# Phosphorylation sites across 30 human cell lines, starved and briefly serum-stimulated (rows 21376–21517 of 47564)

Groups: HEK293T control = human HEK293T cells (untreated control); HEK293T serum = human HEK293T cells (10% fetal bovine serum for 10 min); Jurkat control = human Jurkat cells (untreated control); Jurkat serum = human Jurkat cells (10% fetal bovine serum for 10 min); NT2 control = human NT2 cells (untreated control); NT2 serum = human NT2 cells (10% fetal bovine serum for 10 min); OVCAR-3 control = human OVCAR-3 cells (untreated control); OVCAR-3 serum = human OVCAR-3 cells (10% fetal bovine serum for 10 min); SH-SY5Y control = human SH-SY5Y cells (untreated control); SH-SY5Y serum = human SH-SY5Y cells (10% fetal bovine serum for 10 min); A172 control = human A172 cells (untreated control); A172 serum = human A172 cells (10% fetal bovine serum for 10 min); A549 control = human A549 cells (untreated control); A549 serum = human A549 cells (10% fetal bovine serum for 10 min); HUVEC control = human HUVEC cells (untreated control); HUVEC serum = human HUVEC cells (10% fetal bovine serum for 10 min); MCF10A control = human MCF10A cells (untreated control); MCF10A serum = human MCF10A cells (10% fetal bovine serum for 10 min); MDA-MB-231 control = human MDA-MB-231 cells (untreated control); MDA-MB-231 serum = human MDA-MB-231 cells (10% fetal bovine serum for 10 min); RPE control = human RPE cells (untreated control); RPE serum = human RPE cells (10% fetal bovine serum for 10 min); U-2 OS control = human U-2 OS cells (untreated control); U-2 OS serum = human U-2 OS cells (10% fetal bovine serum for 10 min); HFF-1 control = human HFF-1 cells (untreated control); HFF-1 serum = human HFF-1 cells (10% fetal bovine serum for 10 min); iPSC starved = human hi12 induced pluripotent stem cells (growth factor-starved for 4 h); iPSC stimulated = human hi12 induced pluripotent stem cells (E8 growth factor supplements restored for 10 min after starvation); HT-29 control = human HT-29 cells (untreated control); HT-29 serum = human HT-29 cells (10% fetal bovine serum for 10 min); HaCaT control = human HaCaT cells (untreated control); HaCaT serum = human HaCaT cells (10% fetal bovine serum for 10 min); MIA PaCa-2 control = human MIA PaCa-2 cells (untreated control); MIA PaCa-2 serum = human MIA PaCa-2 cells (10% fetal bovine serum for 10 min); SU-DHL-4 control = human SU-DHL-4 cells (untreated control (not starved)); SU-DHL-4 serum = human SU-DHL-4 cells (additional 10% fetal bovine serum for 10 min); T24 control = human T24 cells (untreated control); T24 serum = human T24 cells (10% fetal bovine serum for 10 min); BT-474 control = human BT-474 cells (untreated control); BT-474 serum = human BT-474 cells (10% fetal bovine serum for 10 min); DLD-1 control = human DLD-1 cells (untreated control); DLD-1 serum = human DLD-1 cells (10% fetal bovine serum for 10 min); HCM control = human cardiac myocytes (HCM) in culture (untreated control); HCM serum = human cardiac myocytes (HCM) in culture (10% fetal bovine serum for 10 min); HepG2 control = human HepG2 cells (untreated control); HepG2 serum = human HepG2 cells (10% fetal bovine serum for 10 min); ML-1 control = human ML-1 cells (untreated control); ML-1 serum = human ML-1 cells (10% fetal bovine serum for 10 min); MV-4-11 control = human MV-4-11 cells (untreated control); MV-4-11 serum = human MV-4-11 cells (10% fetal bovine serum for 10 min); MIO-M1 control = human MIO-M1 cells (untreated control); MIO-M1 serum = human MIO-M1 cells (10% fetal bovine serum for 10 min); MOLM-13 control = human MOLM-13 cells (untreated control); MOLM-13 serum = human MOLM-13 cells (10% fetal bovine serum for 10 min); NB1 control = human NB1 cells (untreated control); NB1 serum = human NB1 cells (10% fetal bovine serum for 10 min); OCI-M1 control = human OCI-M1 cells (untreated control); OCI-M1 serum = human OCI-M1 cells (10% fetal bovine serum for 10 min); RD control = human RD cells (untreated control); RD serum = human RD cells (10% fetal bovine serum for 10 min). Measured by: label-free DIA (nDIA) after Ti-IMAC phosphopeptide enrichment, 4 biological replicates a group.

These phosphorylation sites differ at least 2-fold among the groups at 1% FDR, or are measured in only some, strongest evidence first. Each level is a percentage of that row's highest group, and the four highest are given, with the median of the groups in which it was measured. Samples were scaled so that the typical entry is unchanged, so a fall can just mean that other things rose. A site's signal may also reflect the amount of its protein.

| gene | site | accession | name | levels |
| --- | --- | --- | --- | --- |
| NKTR | S1077 | P30414 | NK-tumor recognition protein | HepG2 control (100), HepG2 serum (99), A172 serum (86), HEK293T serum (82), median of 60 (40) |
| KMT2D | Y1944 | O14686 | Histone-lysine N-methyltransferase 2D | OCI-M1 control (100), SU-DHL-4 serum (84), SU-DHL-4 control (74), Jurkat serum (70), median of 24 (15) |
| PCNT | S3284 | O95613 | Pericentrin | OVCAR-3 control (100), OVCAR-3 serum (73), Jurkat serum (53), Jurkat control (52), median of 38 (22) |
| PCNT | T3282 | O95613 | Pericentrin | OVCAR-3 control (100), OVCAR-3 serum (73), Jurkat serum (53), Jurkat control (52), median of 38 (22) |
| FANCD2 | S1214 | Q9BXW9 | Fanconi anemia group D2 protein | NT2 serum (100), Jurkat serum (72), NT2 control (68), SH-SY5Y control (65), median of 36 (28) |
| PUM2 | S82 | Q8TB72 | Pumilio homolog 2 | A172 control (100), BT-474 control (95), A549 serum (88), BT-474 serum (84), median of 60 (43) |
| SNX33 | S77 | Q8WV41 | Sorting nexin-33 | A172 control (100), A172 serum (91), BT-474 serum (80), BT-474 control (64), median of 8 (48) |
| FRYL | T1959 | O94915 | Protein furry homolog-like | HUVEC control (100), HUVEC serum (87), MCF10A control (83), HCM control (73), median of 60 (25) |
| MKI67 | T1540 and/or S1546 | P46013 | Proliferation marker protein Ki-67 | T24 control (100), T24 serum (85), MIA PaCa-2 serum (43), OVCAR-3 control (42), median of 26 (9) |
| SCARF2 | T725 | Q96GP6 | Scavenger receptor class F member 2 | A172 control (100), A172 serum (78), MIO-M1 control (75), SH-SY5Y control (49), median of 16 (12) |
| PRKG1 | S273 | Q13976 | cGMP-dependent protein kinase 1 | RD control (100), RD serum (94), HFF-1 control (25), MIO-M1 control (21), median of 16 (6) |
| HNRNPR | S78 | O43390 | Heterogeneous nuclear ribonucleoprotein R | SH-SY5Y serum (100), SH-SY5Y control (56), HEK293T serum (51), NT2 serum (50), median of 52 (21) |
| LPAR1 | S341 | Q92633 | Lysophosphatidic acid receptor 1 | T24 serum (100), HaCaT control (53), HaCaT serum (42), T24 control (25), median of 6 (25) |
| CEBPE | S181 | Q15744 | CCAAT/enhancer-binding protein epsilon | MOLM-13 control (100), MOLM-13 serum (100), MV-4-11 serum (47), MV-4-11 control (41), median of 8 (2) |
| SLX4 | S1469 | Q8IY92 | Structure-specific endonuclease subunit SLX4 | MV-4-11 serum (100), MV-4-11 control (99), SU-DHL-4 control (86), SU-DHL-4 serum (71), median of 60 (22) |
| SNAP29 | S163 | O95721 | Synaptosomal-associated protein 29 | Jurkat serum (100), HUVEC control (86), HUVEC serum (61), HFF-1 control (58), median of 30 (12) |
| GLI3 | Y168 | P10071 | Transcriptional activator GLI3 | U-2 OS serum (100), HFF-1 serum (93), U-2 OS control (59), MCF10A control (53), median of 32 (14) |
| CCDC34 | S50 | Q96HJ3 | Coiled-coil domain-containing protein 34 | Jurkat serum (100), Jurkat control (88), MV-4-11 control (19), OCI-M1 serum (19), median of 26 (12) |
| LMNB1 | S23 | P20700 | Lamin-B1 | MV-4-11 serum (100), MOLM-13 serum (86), MOLM-13 control (82), MV-4-11 control (77), median of 60 (27) |
| PCSK9 | S688 | Q8NBP7 | Proprotein convertase subtilisin/kexin type 9 | HepG2 control (100), HepG2 serum (86), NT2 control (33), NT2 serum (28), median of 12 (18) |
| CASZ1 | S874 | Q86V15 | Zinc finger protein castor homolog 1 | BT-474 serum (100), BT-474 control (95), OVCAR-3 control (14), HaCaT control (11), median of 12 (5) |
| MIA2 | S1144 | Q96PC5 | Melanoma inhibitory activity protein 2 | RPE serum (100), MCF10A serum (97), MCF10A control (95), RPE control (92), median of 60 (40) |
| BNIP2 | S114 | Q12982 | BCL2/adenovirus E1B 19 kDa protein-interacting protein 2 | MCF10A control (100), HCM serum (93), HaCaT serum (91), MIO-M1 serum (85), median of 60 (38) |
| PIKFYVE | S1549 | Q9Y2I7 | 1-phosphatidylinositol 3-phosphate 5-kinase | Jurkat serum (100), Jurkat control (98), RD serum (78), A172 control (77), median of 58 (27) |
| TCF20 | S427 | Q9UGU0 | Transcription factor 20 | NB1 control (100), NB1 serum (99), HepG2 serum (79), ML-1 serum (74), median of 38 (25) |
| LMNB1 | S232 | P20700 | Lamin-B1 | Jurkat control (100), Jurkat serum (81), U-2 OS control (45), MV-4-11 control (35), median of 28 (12) |
| PCDH12 | S859 | Q9NPG4 | Protocadherin-12 | HUVEC control (100), HUVEC serum (53), RD control (24), RD serum (18), median of 6 (18) |
| ZBTB1 | T169 | Q9Y2K1 | Zinc finger and BTB domain-containing protein 1 | ML-1 serum (100), MV-4-11 control (88), MV-4-11 serum (83), SU-DHL-4 serum (82), median of 38 (16) |
| RABL6 | T702 | Q3YEC7 | Rab-like protein 6 | HCM control (100), BT-474 control (63), ML-1 serum (49), HCM serum (49), median of 18 (21) |
| NACA | T1316 | E9PAV3 | Nascent polypeptide-associated complex subunit alpha, muscle-specific form | RD serum (100), RD control (95), NB1 serum (12), NB1 control (10), median of 6 (10) |
| C11orf52 | Y78 | Q96A22 | Uncharacterized protein C11orf52 | BT-474 control (100), BT-474 serum (41), OVCAR-3 control (15), OVCAR-3 serum (15), median of 18 (6) |
| FRS2 | S403 | Q8WU20 | Fibroblast growth factor receptor substrate 2 | ML-1 control (100), RD serum (46), ML-1 serum (43), A172 control (34), median of 14 (13) |
| STIM2 | S640 | Q9P246 | Stromal interaction molecule 2 | NB1 control (100), OCI-M1 serum (32), OCI-M1 control (29), NB1 serum (24), median of 30 (8) |
| KMT2D | T1195 | O14686 | Histone-lysine N-methyltransferase 2D | HaCaT control (100), HaCaT serum (87), HT-29 control (79), HepG2 control (55), median of 48 (20) |
| STRN | T265 | O43815 | Striatin | HCM control (100), HCM serum (70), MIO-M1 control (59), RD control (47), median of 40 (16) |
| COBLL1 | S920 | Q53SF7 | Cordon-bleu protein-like 1 | RPE serum (100), U-2 OS serum (73), MDA-MB-231 control (30), OCI-M1 serum (28), median of 14 (8) |
| SMN1 | S8 | Q16637 | Survival motor neuron protein | HepG2 control (100), HepG2 serum (77), Jurkat serum (34), Jurkat control (32), median of 34 (20) |
| MDC1 | S1814 | Q14676 | Mediator of DNA damage checkpoint protein 1 | OVCAR-3 serum (100), OVCAR-3 control (81), HEK293T control (48), U-2 OS serum (40), median of 26 (18) |
| INCENP | T478 | Q9NQS7 | Inner centromere protein | SU-DHL-4 serum (100), SU-DHL-4 control (79), T24 control (15), HaCaT control (10), median of 18 (3) |
| PUM1 | S806 | Q14671 | Pumilio homolog 1 | HEK293T control (100), HEK293T serum (82), T24 control (77), SH-SY5Y control (77), median of 60 (37) |
| AKAP11 | S448 | Q9UKA4 | A-kinase anchor protein 11 | HCM serum (100), A172 serum (82), HFF-1 serum (80), RPE serum (71), median of 60 (26) |
| UTP20 | S843 | O75691 | Small subunit processome component 20 homolog | A549 control (100), SH-SY5Y control (72), A549 serum (68), MIO-M1 control (49), median of 44 (15) |
| CDK12 | S291 | Q9NYV4 | Cyclin-dependent kinase 12 | BT-474 control (100), HEK293T control (98), BT-474 serum (88), HEK293T serum (81), median of 56 (32) |
| RASIP1 | S90 | Q5U651 | Ras-interacting protein 1 | HUVEC serum (100), HUVEC control (82), iPSC starved (<1), iPSC stimulated (<1) |
| CUL4B | T49 | Q13620 | Cullin-4B | T24 control (100), T24 serum (66), MDA-MB-231 serum (61), MDA-MB-231 control (55), median of 60 (21) |
| MEPCE | T213 | Q7L2J0 | 7SK snRNA methylphosphate capping enzyme | SH-SY5Y control (100), SU-DHL-4 control (98), SH-SY5Y serum (95), SU-DHL-4 serum (78), median of 60 (46) |
| WIZ | S1629 | O95785 | Protein Wiz | NT2 control (100), NT2 serum (75), iPSC starved (66), iPSC stimulated (58), median of 24 (8) |
| FCGRT | S334 | P55899 | IgG receptor FcRn large subunit p51 | HCM control (100), HCM serum (75), HUVEC serum (20), HUVEC control (13), median of 10 (2) |
| NAB1 | S395 | Q13506 | NGFI-A-binding protein 1 | HaCaT serum (100), HCM serum (77), OVCAR-3 serum (58), ML-1 serum (50), median of 34 (11) |
| CEP43 | S301 | O95684 | Centrosomal protein 43 | HEK293T control (100), HEK293T serum (47), MV-4-11 control (40), HCM control (39), median of 16 (6) |
| VPS13D | S926 | Q5THJ4 | Intermembrane lipid transfer protein VPS13D | MCF10A control (100), MCF10A serum (94), ML-1 serum (25), ML-1 control (23), median of 16 (5) |
| EIF2A | S503 | Q9BY44 | Eukaryotic translation initiation factor 2A | OVCAR-3 control (100), OVCAR-3 serum (82), HEK293T control (63), SH-SY5Y serum (59), median of 50 (24) |
| FMN2 | S524 | Q9NZ56 | Formin-2 | HFF-1 serum (100), HFF-1 control (21), MIO-M1 control (19), SH-SY5Y serum (18), median of 12 (12) |
| AFF4 | S32 | Q9UHB7 | AF4/FMR2 family member 4 | MCF10A serum (100), A549 serum (79), MIA PaCa-2 control (70), A549 control (59), median of 36 (23) |
| FAM193B | S730 | Q96PV7 | Protein FAM193B | HEK293T control (100), OVCAR-3 control (53), NB1 control (49), SH-SY5Y control (47), median of 36 (9) |
| BCLAF1 | S315 | Q9NYF8 | Bcl-2-associated transcription factor 1 | SH-SY5Y control (100), HEK293T control (98), HEK293T serum (92), OVCAR-3 serum (67), median of 38 (31) |
| ANKRD11 | S1324 | Q6UB99 | Ankyrin repeat domain-containing protein 11 | iPSC stimulated (100), iPSC starved (65), NT2 serum (24), T24 control (21), median of 28 (3) |
| SRSF8 | S156 | Q9BRL6 | Serine/arginine-rich splicing factor 8 | HEK293T control (100), Jurkat serum (49), Jurkat control (42), SH-SY5Y control (38), median of 22 (18) |
| MYOF | S731 | Q9NZM1 | Myoferlin | MCF10A control (100), MCF10A serum (77), HFF-1 control (66), ML-1 control (57), median of 28 (37) |
| PALM3 | S303 | A6NDB9 | Paralemmin-3 | iPSC stimulated (100), iPSC starved (95), A172 control (64), A172 serum (62), median of 38 (15) |
| INKA1 | S130 | Q96EL1 | PAK4-inhibitor INKA1 | MIO-M1 serum (100), MCF10A serum (71), MCF10A control (65), HUVEC control (58), median of 8 (46) |
| ZC3H11A | S758 | O75152 | Zinc finger CCCH domain-containing protein 11A | MIA PaCa-2 serum (100), HaCaT serum (90), HT-29 serum (79), DLD-1 serum (67), median of 60 (33) |
| RAPGEF6 | S1094 | Q8TEU7 | Rap guanine nucleotide exchange factor 6 | SU-DHL-4 control (100), SU-DHL-4 serum (65), MCF10A control (50), HFF-1 control (48), median of 42 (13) |
| PRP4K | S294 | Q13523 | Serine/threonine-protein kinase PRP4 homolog | HepG2 control (100), HepG2 serum (92), SU-DHL-4 control (74), SU-DHL-4 serum (62), median of 60 (17) |
| DACT3 | S344 | Q96B18 | Dapper homolog 3 | MIO-M1 serum (100), SH-SY5Y serum (82), MIO-M1 control (61), SH-SY5Y control (34), median of 24 (7) |
| JMY | S856 | Q8N9B5 | Junction-mediating and -regulatory protein | Jurkat control (100), Jurkat serum (58), MIA PaCa-2 serum (27), NB1 serum (18), median of 18 (4) |
| RIDA | S136 | P52758 | 2-iminobutanoate/2-iminopropanoate deaminase | HCM control (100), HFF-1 control (87), MCF10A control (81), iPSC stimulated (79), median of 26 (34) |
| AKAP11 | S1242 | Q9UKA4 | A-kinase anchor protein 11 | HCM control (100), HCM serum (90), HFF-1 control (83), MIO-M1 serum (76), median of 60 (39) |
| ZNF318 | S2035 | Q5VUA4 | Zinc finger protein 318 | SU-DHL-4 control (100), SU-DHL-4 serum (85), MOLM-13 control (54), MV-4-11 serum (53), median of 58 (20) |
| MTCL1 | S1421 | Q9Y4B5 | Microtubule cross-linking factor 1 | T24 serum (100), A549 serum (79), MDA-MB-231 control (78), A549 control (69), median of 30 (14) |
| PTPN13 | S1029 | Q12923 | Tyrosine-protein phosphatase non-receptor type 13 | ML-1 serum (100), ML-1 control (81), HEK293T control (72), HEK293T serum (71), median of 42 (23) |
| CORO1B | S413 | Q9BR76 | Coronin-1B | HFF-1 serum (100), BT-474 serum (89), BT-474 control (69), HCM serum (56), median of 24 (35) |
| TRAK1 | S785 | Q9UPV9 | Trafficking kinesin-binding protein 1 | HUVEC control (100), NB1 control (52), MIA PaCa-2 serum (43), NB1 serum (43), median of 18 (24) |
| POLDIP3 | S275 | Q9BY77 | Polymerase delta-interacting protein 3 | OCI-M1 serum (100), OCI-M1 control (85), MV-4-11 serum (78), MOLM-13 serum (77), median of 46 (22) |
| PSMD4 | S256 | P55036 | 26S proteasome non-ATPase regulatory subunit 4 | U-2 OS serum (100), A172 control (98), U-2 OS control (96), MOLM-13 serum (92), median of 56 (41) |
| SETD1B | S1770 | Q9UPS6 | Histone-lysine N-methyltransferase SETD1B | BT-474 serum (100), BT-474 control (92), MV-4-11 control (84), MV-4-11 serum (64), median of 16 (21) |
| TRIP12 | S310 | Q14669 | E3 ubiquitin-protein ligase TRIP12 | RD control (100), Jurkat control (95), Jurkat serum (91), DLD-1 control (87), median of 60 (45) |
| NUP153 | S338 | P49790 | Nuclear pore complex protein Nup153 | U-2 OS serum (100), HCM serum (96), HepG2 control (89), HepG2 serum (86), median of 60 (45) |
| REPS1 | T481 | Q96D71 | RalBP1-associated Eps domain-containing protein 1 | Jurkat serum (100), A172 control (51), A172 serum (46), MDA-MB-231 control (46), median of 34 (10) |
| MDM1 | S560 | Q8TC05 | Nuclear protein MDM1 | SU-DHL-4 serum (100), SU-DHL-4 control (73), MV-4-11 serum (53), MV-4-11 control (45), median of 8 (11) |
| TSSC4 | S143 | Q9Y5U2 | U5 small nuclear ribonucleoprotein TSSC4 | HEK293T control (100), OVCAR-3 serum (97), OVCAR-3 control (89), Jurkat serum (81), median of 40 (17) |
| DISP2 | S1173 | A7MBM2 | Protein dispatched homolog 2 | NB1 control (100), NB1 serum (91), ML-1 control (37), HaCaT control (36), median of 16 (9) |
| GPR155 | S867 | Q7Z3F1 | Lysosomal cholesterol signaling protein | Jurkat serum (100), Jurkat control (90), RD control (57), HCM control (55), median of 32 (11) |
| CEP131 | S14 | Q9UPN4 | Centrosomal protein of 131 kDa | T24 control (100), MIO-M1 control (51), T24 serum (47), U-2 OS control (43), median of 46 (20) |
| CUL3 | S737 | Q13618 | Cullin-3 | HFF-1 control (100), HFF-1 serum (91), HCM control (66), HCM serum (53), median of 58 (23) |
| ATP6AP1 | S465 | Q15904 | V-type proton ATPase subunit S1 | U-2 OS control (100), ML-1 control (85), U-2 OS serum (67), HepG2 serum (64), median of 18 (24) |
| JCAD | S496 | Q9P266 | Junctional cadherin 5-associated protein | HFF-1 serum (100), HUVEC control (36), HFF-1 control (24), HUVEC serum (20), median of 22 (8) |
| CIC | S1333 | Q96RK0 | Protein capicua homolog | ML-1 serum (100), HepG2 serum (72), ML-1 control (49), HaCaT serum (32), median of 6 (32) |
| PLEKHA6 | S251 | Q9Y2H5 | Pleckstrin homology domain-containing family A member 6 | MCF10A serum (100), MCF10A control (53), HFF-1 control (38), HT-29 serum (36), median of 16 (15) |
| TBC1D23 | S474 | Q9NUY8 | TBC1 domain family member 23 | OVCAR-3 control (100), OVCAR-3 serum (93), T24 serum (81), HaCaT serum (74), median of 30 (16) |
| DOT1L | S1349 | Q8TEK3 | Histone-lysine N-methyltransferase, H3 lysine-79 specific | MOLM-13 control (100), MOLM-13 serum (94), MV-4-11 control (67), NB1 serum (62), median of 32 (27) |
| MCF2L | S412 | O15068 | Guanine nucleotide exchange factor DBS | HepG2 control (100), HepG2 serum (78), BT-474 control (56), BT-474 serum (55), median of 18 (8) |
| MYCBP2 | T2683 | O75592 | E3 ubiquitin-protein ligase MYCBP2 | Jurkat serum (100), Jurkat control (94), MCF10A control (93), MOLM-13 serum (84), median of 60 (22) |
| BRPF3 | S740 | Q9ULD4 | Bromodomain and PHD finger-containing protein 3 | Jurkat control (100), iPSC stimulated (80), HEK293T control (72), iPSC starved (72), median of 34 (21) |
| NLK | T298 | Q9UBE8 | Serine/threonine-protein kinase NLK | BT-474 control (100), BT-474 serum (99), HUVEC serum (97), RPE serum (96), median of 60 (28) |
| PKN1 | S562 | Q16512 | Serine/threonine-protein kinase N1 | Jurkat control (100), OCI-M1 serum (91), Jurkat serum (90), MV-4-11 serum (87), median of 58 (37) |
| NUP98 | S1099 | P52948 | Nuclear pore complex protein Nup98-Nup96 | HepG2 control (100), HepG2 serum (97), A549 control (88), MV-4-11 control (56), median of 52 (28) |
| L1TD1 | S518 | Q5T7N2 | LINE-1 type transposase domain-containing protein 1 | iPSC stimulated (100), iPSC starved (93), NT2 serum (44), NT2 control (40), median of 6 (40) |
| CPAP | S892 | Q9HC77 | Centrosomal P4.1-associated protein | Jurkat serum (100), Jurkat control (93), MOLM-13 serum (72), MOLM-13 control (61), median of 20 (32) |
| AFF3 | S954 | P51826 | AF4/FMR2 family member 3 | MOLM-13 serum (100), SU-DHL-4 serum (93), SU-DHL-4 control (90), MOLM-13 control (81), median of 14 (9) |
| TPRN | S417 | Q4KMQ1 | Taperin | MV-4-11 control (100), iPSC stimulated (77), HT-29 control (65), iPSC starved (59), median of 16 (27) |
| RANBP3 | S211 | Q9H6Z4 | Ran-binding protein 3 | HepG2 control (100), MV-4-11 serum (99), DLD-1 control (89), MV-4-11 control (85), median of 58 (22) |
| EIF5B | T301 | O60841 | Eukaryotic translation initiation factor 5B | OVCAR-3 serum (100), OVCAR-3 control (59), HaCaT control (45), MIA PaCa-2 control (35), median of 16 (12) |
| C19orf44 | S114 | Q9H6X5 | Uncharacterized protein C19orf44 | HEK293T serum (100), RPE serum (81), ML-1 serum (60), MV-4-11 control (60), median of 34 (29) |
| MAP4 | S636 | P27816 | Microtubule-associated protein 4 | MIO-M1 serum (100), MCF10A control (88), MCF10A serum (72), ML-1 serum (65), median of 60 (22) |
| UBL4A | S90 | P11441 | Ubiquitin-like protein 4A | ML-1 control (100), ML-1 serum (91), HEK293T serum (89), MV-4-11 serum (81), median of 60 (39) |
| PPRC1 | S771 | Q5VV67 | Peroxisome proliferator-activated receptor gamma coactivator-related protein 1 | Jurkat control (100), MIA PaCa-2 control (93), OVCAR-3 control (83), Jurkat serum (78), median of 30 (26) |
| EIF4A1 | T298 | P60842 | Eukaryotic initiation factor 4A-I | OCI-M1 serum (100), OCI-M1 control (83), MOLM-13 serum (69), MOLM-13 control (35), median of 8 (30) |
| KIAA1143 | S130 | Q96AT1 | Uncharacterized protein KIAA1143 | T24 control (100), T24 serum (55), HaCaT serum (9), SH-SY5Y serum (8), median of 16 (3) |
| MSL3 | S400 | Q8N5Y2 | MSL complex subunit 3 | SU-DHL-4 control (100), SU-DHL-4 serum (84), HepG2 control (82), HepG2 serum (75), median of 60 (36) |
| RGPD4 | S1271 | Q7Z3J3 | RanBP2-like and GRIP domain-containing protein 4 | U-2 OS serum (100), OCI-M1 serum (89), MOLM-13 serum (88), MOLM-13 control (87), median of 24 (39) |
| SEPTIN7 | S77 | Q16181 | Septin-7 | HUVEC serum (100), HUVEC control (58), U-2 OS serum (50), U-2 OS control (45), median of 24 (23) |
| ZNF106 | S1328 | Q9H2Y7 | Zinc finger protein 106 | iPSC starved (100), iPSC stimulated (98), NT2 serum (92), Jurkat serum (71), median of 60 (30) |
| EIF1 | S2 | P41567 | Eukaryotic translation initiation factor 1 | A549 control (100), A172 serum (90), A172 control (89), A549 serum (84), median of 60 (40) |
| MBD4 | S318 | O95243 | Methyl-CpG-binding domain protein 4 | MV-4-11 serum (100), MV-4-11 control (71), DLD-1 serum (45), ML-1 serum (31), median of 26 (7) |
| JMY | S889 | Q8N9B5 | Junction-mediating and -regulatory protein | NB1 control (100), NB1 serum (88), OVCAR-3 control (71), DLD-1 control (59), median of 50 (24) |
| SETD2 | S624 | Q9BYW2 | Histone-lysine N-methyltransferase SETD2 | SU-DHL-4 control (100), SU-DHL-4 serum (87), NT2 control (87), HEK293T control (81), median of 60 (22) |
| LMOD1 | S508 | P29536 | Leiomodin-1 | HFF-1 control (100), RPE control (24), HCM control (4), MIO-M1 control (3), median of 8 (<1) |
| FOXN3 | S324 | O00409 | Forkhead box protein N3 | SU-DHL-4 serum (100), SU-DHL-4 control (89), T24 control (37), HepG2 serum (24), median of 24 (8) |
| LEMD3 | S352 | Q9Y2U8 | Inner nuclear membrane protein Man1 | OCI-M1 serum (100), OCI-M1 control (95), iPSC stimulated (52), MOLM-13 serum (42), median of 20 (15) |
| KIF16B | S937 | Q96L93 | Kinesin-like protein KIF16B | BT-474 control (100), BT-474 serum (90), HepG2 serum (22), HepG2 control (22), median of 14 (15) |
| ESYT1 | Y1009 | Q9BSJ8 | Extended synaptotagmin-1 | MOLM-13 serum (100), MV-4-11 serum (93), MV-4-11 control (87), MOLM-13 control (85), median of 8 (15) |
| INO80 | S1512 | Q9ULG1 | Chromatin-remodeling ATPase INO80 | HaCaT control (100), HaCaT serum (69), SU-DHL-4 serum (65), A549 control (53), median of 56 (12) |
| SGO2 | S1144 | Q562F6 | Shugoshin 2 | Jurkat control (100), OCI-M1 serum (92), Jurkat serum (92), U-2 OS serum (71), median of 28 (22) |
| DBNL | S283 | Q9UJU6 | Drebrin-like protein | HFF-1 serum (100), HCM serum (84), MIO-M1 serum (62), MIO-M1 control (58), median of 60 (23) |
| CAMSAP1 | S629 | Q5T5Y3 | Calmodulin-regulated spectrin-associated protein 1 | OVCAR-3 serum (100), OVCAR-3 control (99), MIO-M1 serum (96), HCM serum (76), median of 60 (25) |
| EDC4 | S780 | Q6P2E9 | Enhancer of mRNA-decapping protein 4 | MIA PaCa-2 serum (100), MIA PaCa-2 control (75), NB1 control (70), DLD-1 serum (53), median of 60 (18) |
| NCOR1 | S2120 | O75376 | Nuclear receptor corepressor 1 | MV-4-11 serum (100), MV-4-11 control (96), SU-DHL-4 control (82), MOLM-13 serum (80), median of 60 (46) |
| UBXN6 | S96 | Q9BZV1 | UBX domain-containing protein 6 | HCM serum (100), A172 control (99), HCM control (92), A172 serum (89), median of 60 (25) |
| DHX38 | S232 | Q92620 | Pre-mRNA-splicing factor ATP-dependent RNA helicase PRP16 | Jurkat serum (100), Jurkat control (83), MOLM-13 control (64), MOLM-13 serum (62), median of 54 (23) |
| DIP2B | S203 | Q9P265 | Disco-interacting protein 2 homolog B | HepG2 control (100), HepG2 serum (97), MCF10A control (92), HT-29 control (89), median of 54 (29) |
| IQCE | S583 | Q6IPM2 | IQ domain-containing protein E | HFF-1 control (100), RPE control (85), HaCaT control (38), HFF-1 serum (37), median of 18 (10) |
| PRR12 | S677 | Q9ULL5 | Proline-rich protein 12 | MV-4-11 control (100), MV-4-11 serum (85), HT-29 serum (56), HT-29 control (55), median of 26 (6) |
| SIN3A | S860 | Q96ST3 | Paired amphipathic helix protein Sin3a | SU-DHL-4 control (100), HaCaT serum (72), HT-29 serum (66), T24 serum (65), median of 28 (17) |
| CDKN1B | S140 | P46527 | Cyclin-dependent kinase inhibitor 1B | ML-1 serum (100), ML-1 control (62), MV-4-11 control (13), HepG2 serum (12), median of 14 (5) |
| DENND4A | S1564 | Q7Z401 | C-myc promoter-binding protein | ML-1 control (100), SU-DHL-4 control (47), ML-1 serum (46), MOLM-13 serum (46), median of 30 (16) |
| GTF3C1 | S1865 | Q12789 | General transcription factor 3C polypeptide 1 | A549 serum (100), A172 serum (79), HepG2 serum (67), NT2 serum (62), median of 60 (32) |
| PARD3 | Y719 | Q8TEW0 | Partitioning defective 3 homolog | MCF10A control (100), RPE control (53), RPE serum (47), MCF10A serum (36), median of 36 (4) |
| DR1 | S3 | Q01658 | Protein Dr1 | DLD-1 control (100), MDA-MB-231 control (100), T24 serum (90), iPSC starved (81), median of 44 (50) |
| HTATSF1 | S485 | O43719 | 17S U2 SnRNP complex component HTATSF1 | SU-DHL-4 control (100), SU-DHL-4 serum (96), ML-1 control (82), ML-1 serum (80), median of 44 (17) |
| TBC1D10B | S132 | Q4KMP7 | TBC1 domain family member 10B | HaCaT serum (100), HaCaT control (87), A172 control (80), A172 serum (74), median of 60 (34) |
| UCK1 | S253 | Q9HA47 | Uridine-cytidine kinase 1 | MIO-M1 serum (100), HFF-1 serum (93), RPE serum (87), HCM serum (78), median of 60 (33) |